Protein levels in cells dissociated from mouse kidney, lung, spleen and thymus (rows 1–211 of 2956)

Single-cell suspensions were prepared from four mouse organs: kidney, spleen and thymus by mechanical crushing, and lung by mincing, collagenase digestion and red blood cell lysis. Whole lysates of these cells were analysed by label-free mass spectrometry. They served as the total-proteome reference for a method that enriches nucleic acid–binding proteins by formaldehyde crosslinking and titanium-ion affinity capture.

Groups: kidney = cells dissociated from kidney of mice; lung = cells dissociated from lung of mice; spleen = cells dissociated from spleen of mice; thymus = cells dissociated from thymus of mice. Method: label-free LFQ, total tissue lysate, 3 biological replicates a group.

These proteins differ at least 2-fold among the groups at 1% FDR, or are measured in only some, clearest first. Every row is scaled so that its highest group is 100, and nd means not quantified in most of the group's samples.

gene,protein name,kidney,lung,spleen,thymus
Cbr2,Carbonyl reductase [NADPH] 2,<1,100,<1,<1
Vwa8,von Willebrand factor A domain-containing protein 8,100,<1,<1,<1
Pc,"Pyruvate carboxylase, mitochondrial",100,21,<1,<1
Lrp2,Low-density lipoprotein receptor-related protein 2,100,<1,<1,<1
Gatm,"Glycine amidinotransferase, mitochondrial",100,<1,<1,nd
Anpep,Aminopeptidase N,100,2,<1,nd
Acsl1,Long-chain-fatty-acid--CoA ligase 1,100,15,<1,<1
Aldh6a1,"Methylmalonate-semialdehyde/malonate-semialdehyde dehydrogenase [acylating], mitochondrial",100,15,<1,<1
Slc4a1,Band 3 anion transport protein,11,100,6,<1
Sardh,"Sarcosine dehydrogenase, mitochondrial",100,<1,<1,nd
Anxa3,Annexin A3,<1,100,<1,<1
Ehhadh,Peroxisomal bifunctional enzyme,100,<1,<1,<1
Abat,"4-aminobutyrate aminotransferase, mitochondrial",100,<1,<1,nd
Ugt1a7,UDP-glucuronosyltransferase 1A7,100,2,<1,nd
Tst,Thiosulfate sulfurtransferase,83,100,<1,nd
Chdh,"Choline dehydrogenase, mitochondrial",100,<1,<1,7
Pecr,Peroxisomal trans-2-enoyl-CoA reductase,100,<1,nd,nd
Echs1,"Enoyl-CoA hydratase, mitochondrial",100,33,<1,<1
Ldhd,"Probable D-lactate dehydrogenase, mitochondrial",100,<1,nd,nd
Mmut,"Methylmalonyl-CoA mutase, mitochondrial",100,9,<1,<1
Alcam,CD166 antigen,<1,100,<1,<1
Flna,Filamin-A,<1,100,19,27
Gimap4,GTPase IMAP family member 4,<1,6,100,11
Aass,"Alpha-aminoadipic semialdehyde synthase, mitochondrial",100,<1,nd,nd
Plek,Pleckstrin,<1,100,18,2
Iqgap1,Ras GTPase-activating-like protein IQGAP1,<1,48,98,100
Chil3,Chitinase-like protein 3,<1,100,7,<1
Mccc1,"Methylcrotonoyl-CoA carboxylase subunit alpha, mitochondrial",100,6,<1,<1
Aldh7a1,Alpha-aminoadipic semialdehyde dehydrogenase,100,6,<1,3
Clybl,"Citramalyl-CoA lyase, mitochondrial",100,7,2,<1
Selenbp1/Selenbp2,Methanethiol oxidase,100,50,<1,<1
Tpm4,Tropomyosin alpha-4 chain,<1,100,27,11
Ctnna1,Catenin alpha-1,3,100,<1,<1
Mccc2,"Methylcrotonoyl-CoA carboxylase beta chain, mitochondrial",100,12,1,<1
Lcp1,Plastin-2,<1,60,100,37
Atp1b1,Sodium/potassium-transporting ATPase subunit beta-1,100,12,<1,<1
Slc25a10,Mitochondrial dicarboxylate carrier,100,19,<1,<1
Ager,Advanced glycosylation end product-specific receptor,nd,100,<1,<1
Bphl,Serine hydrolase BPHL,100,11,<1,1
Aldh1a1,Aldehyde dehydrogenase 1A1,<1,100,<1,nd
Acad10,Acyl-CoA dehydrogenase family member 10,100,5,<1,<1
Gcdh,"Glutaryl-CoA dehydrogenase, mitochondrial",100,5,<1,<1
Vcl,Vinculin,<1,100,4,<1
Fmo2,Dimethylaniline monooxygenase [N-oxide-forming] 2,4,100,<1,nd
Apoe,Apolipoprotein E,10,100,2,<1
Sqor,"Sulfide:quinone oxidoreductase, mitochondrial",100,26,<1,2
Ephx1,Epoxide hydrolase 1,28,100,17,<1
Cyp4b1,Cytochrome P450 4B1,4,100,<1,nd
Coro1a,Coronin-1A,<1,10,100,78
Hint2,Adenosine 5'-monophosphoramidase HINT2,100,11,<1,<1
Actn1,Alpha-actinin-1,<1,100,61,63
Pcca,"Propionyl-CoA carboxylase alpha chain, mitochondrial",100,23,1,<1
Icam1,Intercellular adhesion molecule 1,nd,100,<1,<1
Hsd11b1,11-beta-hydroxysteroid dehydrogenase 1,14,100,1,<1
Samhd1,Deoxynucleoside triphosphate triphosphohydrolase SAMHD1,<1,30,100,5
Dglucy,"D-glutamate cyclase, mitochondrial",100,4,1,<1
Nherf2,Na(+)/H(+) exchange regulatory cofactor NHE-RF2,4,100,nd,<1
Csrp1,Cysteine and glycine-rich protein 1,<1,19,13,100
Prodh,"Proline dehydrogenase 1, mitochondrial",100,5,nd,<1
Acadm,"Medium-chain specific acyl-CoA dehydrogenase, mitochondrial",100,6,<1,<1
Atp1a1,Sodium/potassium-transporting ATPase subunit alpha-1,100,6,1,3
Bckdha,"2-oxoisovalerate dehydrogenase subunit alpha, mitochondrial",100,15,1,<1
Lmna,Prelamin-A/C,1,100,<1,nd
Pdk2,"[Pyruvate dehydrogenase (acetyl-transferring)] kinase isozyme 2, mitochondrial",100,2,<1,<1
Maoa,Amine oxidase [flavin-containing] A,13,100,<1,3
Lrp1,Prolow-density lipoprotein receptor-related protein 1,<1,100,<1,nd
Rida,2-iminobutanoate/2-iminopropanoate deaminase,100,7,1,<1
Vim,Vimentin,nd,100,11,<1
Dpysl2,Dihydropyrimidinase-related protein 2,<1,100,51,83
Plec,Plectin,<1,100,<1,<1
Ca2,Carbonic anhydrase 2,74,100,13,<1
Ltf,Lactotransferrin,<1,56,100,<1
Aldh4a1,"Delta-1-pyrroline-5-carboxylate dehydrogenase, mitochondrial",100,20,<1,<1
Stim1,Stromal interaction molecule 1,<1,100,16,24
Prkar1a,cAMP-dependent protein kinase type I-alpha regulatory subunit,1,9,71,100
Anxa1,Annexin A1,nd,100,9,<1
Cryz,Quinone oxidoreductase,100,<1,<1,nd
Aldh1l1,Cytosolic 10-formyltetrahydrofolate dehydrogenase,100,<1,<1,<1
Amacr,Alpha-methylacyl-CoA racemase,100,<1,<1,nd
Cyp2s1,Cytochrome P450 2S1,2,100,<1,nd
Pygl,"Glycogen phosphorylase, liver form",<1,100,9,<1
Abcg2,Broad substrate specificity ATP-binding cassette transporter ABCG2,100,<1,nd,nd
Cpt2,"Carnitine O-palmitoyltransferase 2, mitochondrial",100,14,2,<1
Glud1,"Glutamate dehydrogenase 1, mitochondrial",100,21,7,2
Decr1,"2,4-dienoyl-CoA reductase [(3E)-enoyl-CoA-producing], mitochondrial",100,24,3,<1
Tpp2,Tripeptidyl-peptidase 2,<1,11,40,100
Bckdhb,"2-oxoisovalerate dehydrogenase subunit beta, mitochondrial",100,4,<1,nd
Stom,Stomatin,2,100,4,<1
Cryzl2,Quinone oxidoreductase-like protein 2,100,2,<1,nd
Acss1,"Acetyl-coenzyme A synthetase 2-like, mitochondrial",100,11,2,<1
Gstk1,Glutathione S-transferase kappa 1,100,30,3,1
Il16,Pro-interleukin-16,<1,<1,28,100
Serpinb1a,Leukocyte elastase inhibitor A,<1,65,100,2
Ak4,"Adenylate kinase 4, mitochondrial",100,<1,nd,nd
Ubqln1,Ubiquilin-1,<1,42,42,100
Por,NADPH--cytochrome P450 reductase,28,100,2,2
Apoa4,Apolipoprotein A-IV,<1,100,nd,nd
Fahd2a,"Oxaloacetate tautomerase Fahd2a, mitochondrial",100,4,<1,<1
Hadh,"Hydroxyacyl-coenzyme A dehydrogenase, mitochondrial",100,31,1,<1
Mpc2,Mitochondrial pyruvate carrier 2,100,11,1,<1
Anxa2,Annexin A2,2,100,7,26
Pccb,"Propionyl-CoA carboxylase beta chain, mitochondrial",100,24,2,1
Etf1,Eukaryotic peptide chain release factor subunit 1,2,8,43,100
Serhl,Serine hydrolase-like protein,100,1,<1,<1
Alb,Albumin,14,100,5,1
Hibadh,"3-hydroxyisobutyrate dehydrogenase, mitochondrial",100,23,1,4
Hnrnpa2b1,Heterogeneous nuclear ribonucleoproteins A2/B1,2,30,100,76
Trim28,Transcription intermediary factor 1-beta,1,11,70,100
Chchd6,MICOS complex subunit Mic25,100,4,<1,nd
Pa2g4,Proliferation-associated protein 2G4,1,14,54,100
L2hgdh,"L-2-hydroxyglutarate dehydrogenase, mitochondrial",100,5,<1,<1
Impdh2,Inosine-5'-monophosphate dehydrogenase 2,<1,3,31,100
Nptn,Neuroplastin,16,100,<1,2
Acadsb,"Short/branched chain specific acyl-CoA dehydrogenase, mitochondrial",100,11,<1,1
Coq5,"2-methoxy-6-polyprenyl-1,4-benzoquinol methylase, mitochondrial",100,1,2,<1
Myh9,Myosin-9,2,60,100,86
Fga,Fibrinogen alpha chain,<1,100,7,nd
Ptpn11,Tyrosine-protein phosphatase non-receptor type 11,1,100,43,50
Dbt,"Lipoamide acyltransferase component of branched-chain alpha-keto acid dehydrogenase complex, mitochondrial",100,8,2,2
Fahd1,"Oxaloacetate tautomerase FAHD1, mitochondrial",100,4,<1,nd
Cd36,Platelet glycoprotein 4,<1,100,<1,nd
Krt19,"Keratin, type I cytoskeletal 19",<1,100,<1,<1
Hbb-b1,Hemoglobin subunit beta-1,26,100,11,2
Hnrnpm,Heterogeneous nuclear ribonucleoprotein M,<1,9,100,81
Naa15,"N-alpha-acetyltransferase 15, NatA auxiliary subunit",<1,nd,34,100
Fhl1,Four and a half LIM domains protein 1,14,100,<1,nd
Pon3,Serum paraoxonase/lactonase 3,3,100,<1,nd
Nceh1,Neutral cholesterol ester hydrolase 1,100,83,4,<1
Vil1,Villin-1,100,nd,<1,nd
Gk,Glycerol kinase,100,<1,<1,<1
Npc2,NPC intracellular cholesterol transporter 2,1,100,4,5
Suclg2,"Succinate--CoA ligase [GDP-forming] subunit beta, mitochondrial",100,11,3,1
Q91V76,Ester hydrolase C11orf54 homolog,100,4,2,<1
Prmt1,Protein arginine N-methyltransferase 1,<1,8,59,100
Prxl2a,Peroxiredoxin-like 2A,100,58,5,<1
Ank1,Ankyrin-1,<1,100,<1,nd
Stip1,Stress-induced-phosphoprotein 1,2,21,50,100
Ndufv2,"NADH dehydrogenase [ubiquinone] flavoprotein 2, mitochondrial",100,8,2,2
Psme2,Proteasome activator complex subunit 2,1,33,100,36
Cap1,Adenylyl cyclase-associated protein 1,2,100,72,41
Gsn,Gelsolin,1,100,47,60
Oat,"Ornithine aminotransferase, mitochondrial",100,54,2,1
Ptpn6,Tyrosine-protein phosphatase non-receptor type 6,<1,23,100,17
Abcb8,Mitochondrial potassium channel ATP-binding subunit,100,nd,<1,nd
Eci1,"Enoyl-CoA delta isomerase 1, mitochondrial",100,51,7,1
Ipo5,Importin-5,<1,<1,51,100
Ifi30,Gamma-interferon-inducible lysosomal thiol reductase,nd,100,18,<1
Rrm1,Ribonucleoside-diphosphate reductase large subunit,nd,<1,5,100
Myof,Myoferlin,<1,100,<1,nd
Lbr,Delta(14)-sterol reductase LBR,1,100,65,47
Oxct1,"Succinyl-CoA:3-ketoacid coenzyme A transferase 1, mitochondrial",100,9,2,2
Ndufb4,NADH dehydrogenase [ubiquinone] 1 beta subcomplex subunit 4,100,19,2,2
Akr7a2,Aflatoxin B1 aldehyde reductase member 2,100,5,5,1
Lmnb1,Lamin-B1,1,100,16,32
Slc25a1,"Tricarboxylate transport protein, mitochondrial",100,22,5,2
Cad,Multifunctional protein CAD,nd,<1,34,100
Tmlhe,"Trimethyllysine dioxygenase, mitochondrial",100,7,<1,11
Mtarc2,Mitochondrial amidoxime reducing component 2,100,8,3,3
Pcyox1,Prenylcysteine oxidase 1,11,100,3,2
Ndufa5,NADH dehydrogenase [ubiquinone] 1 alpha subcomplex subunit 5,100,7,2,3
Thy1,Thy-1 membrane glycoprotein,nd,1,14,100
Etfb,Electron transfer flavoprotein subunit beta,100,20,4,3
Slc25a24,Mitochondrial adenyl nucleotide antiporter SLC25A24,3,100,5,2
Capza1,F-actin-capping protein subunit alpha-1,1,38,100,81
Ptma,Prothymosin alpha,1,6,20,100
Slc25a13,"Electrogenic aspartate/glutamate antiporter SLC25A13, mitochondrial",100,7,1,1
Isoc2a,Isochorismatase domain-containing protein 2A,100,15,3,1
Tln1,Talin-1,3,100,44,40
Mars1,"Methionine--tRNA ligase, cytoplasmic",1,<1,61,100
Idh2,"Isocitrate dehydrogenase [NADP], mitochondrial",100,22,3,5
Tgm2,Protein-glutamine gamma-glutamyltransferase 2,100,44,56,1
Ppif,"Peptidyl-prolyl cis-trans isomerase F, mitochondrial",100,47,1,1
Ctsc,Dipeptidyl peptidase 1,nd,100,6,1
Dock2,Dedicator of cytokinesis protein 2,nd,<1,100,41
Numa1,Nuclear mitotic apparatus protein 1,1,100,3,<1
Ndufa12,NADH dehydrogenase [ubiquinone] 1 alpha subcomplex subunit 12,100,28,4,2
Acad8,"Isobutyryl-CoA dehydrogenase, mitochondrial",100,10,<1,<1
Hba,Hemoglobin subunit alpha,17,100,17,2
Anxa4,Annexin A4,3,100,3,1
Set,Protein SET,3,12,82,100
Arpc1b,Actin-related protein 2/3 complex subunit 1B,2,45,100,50
Ncl,Nucleolin,3,7,52,100
Slc25a15,Mitochondrial ornithine transporter 1,100,<1,nd,<1
Cse1l,Exportin-2,<1,<1,74,100
Grb2,Growth factor receptor-bound protein 2,2,33,100,87
Ftl1,Ferritin light chain 1,2,100,32,18
Fkbp3,Peptidyl-prolyl cis-trans isomerase FKBP3,2,3,89,100
Pfn1,Profilin-1,4,89,100,90
Tnpo1,Transportin-1,1,nd,67,100
Sucla2,"Succinate--CoA ligase [ADP-forming] subunit beta, mitochondrial",100,11,4,3
Itga6,Integrin alpha-6,32,100,<1,4
Nudt19,Acyl-coenzyme A diphosphatase NUDT19,100,nd,nd,<1
Acot2,"Acyl-coenzyme A thioesterase 2, mitochondrial",100,43,11,2
H2ac12/H2aj/H2ac15/…,Histone H2A type 1-H,2,67,38,100
Blvrb,Flavin reductase (NADPH),2,100,88,3
Sh3kbp1,SH3 domain-containing kinase-binding protein 1,nd,1,100,46
Ptpn1,Tyrosine-protein phosphatase non-receptor type 1,2,28,100,56
Pgm2,Phosphopentomutase,1,38,100,16
Thbs1,Thrombospondin-1,1,100,27,<1
H2-Aa,"H-2 class II histocompatibility antigen, A-U alpha chain",<1,43,100,7
Cavin1,Caveolae-associated protein 1,<1,100,nd,nd
Cat,Catalase,100,48,4,2
Acadvl,"Very long-chain specific acyl-CoA dehydrogenase, mitochondrial",100,17,4,2
Tkfc,Triokinase/FMN cyclase,100,nd,<1,2
Lactb,"Serine beta-lactamase-like protein LACTB, mitochondrial",100,13,13,1
Supt5h,Transcription elongation factor SPT5,1,8,79,100
S100a10,Protein S100-A10,1,100,3,5
Vars1,Valine--tRNA ligase,1,4,100,88
Kyat3,Kynurenine--oxoglutarate transaminase 3,100,9,2,2
Bdh1,"D-beta-hydroxybutyrate dehydrogenase, mitochondrial",100,<1,3,4
Slc25a20,Mitochondrial carnitine/acylcarnitine carrier protein,100,31,5,1

Kidney-restricted rows are dominated by proximal tubule and mitochondrial catabolic enzymes: megalin (Lrp2), glycine amidinotransferase for creatine synthesis, sarcosine and choline dehydrogenases, and fatty acid and branched-chain amino acid oxidation enzymes. The lung profile carries the lung carbonyl reductase Cbr2 and the alveolar macrophage marker Chil3, while Gimap4 peaks in spleen, fitting its lymphocyte content. The erythrocyte anion exchanger Band 3 (Slc4a1) is highest in lung, so residual red cells likely contribute to that sample despite the lysis step.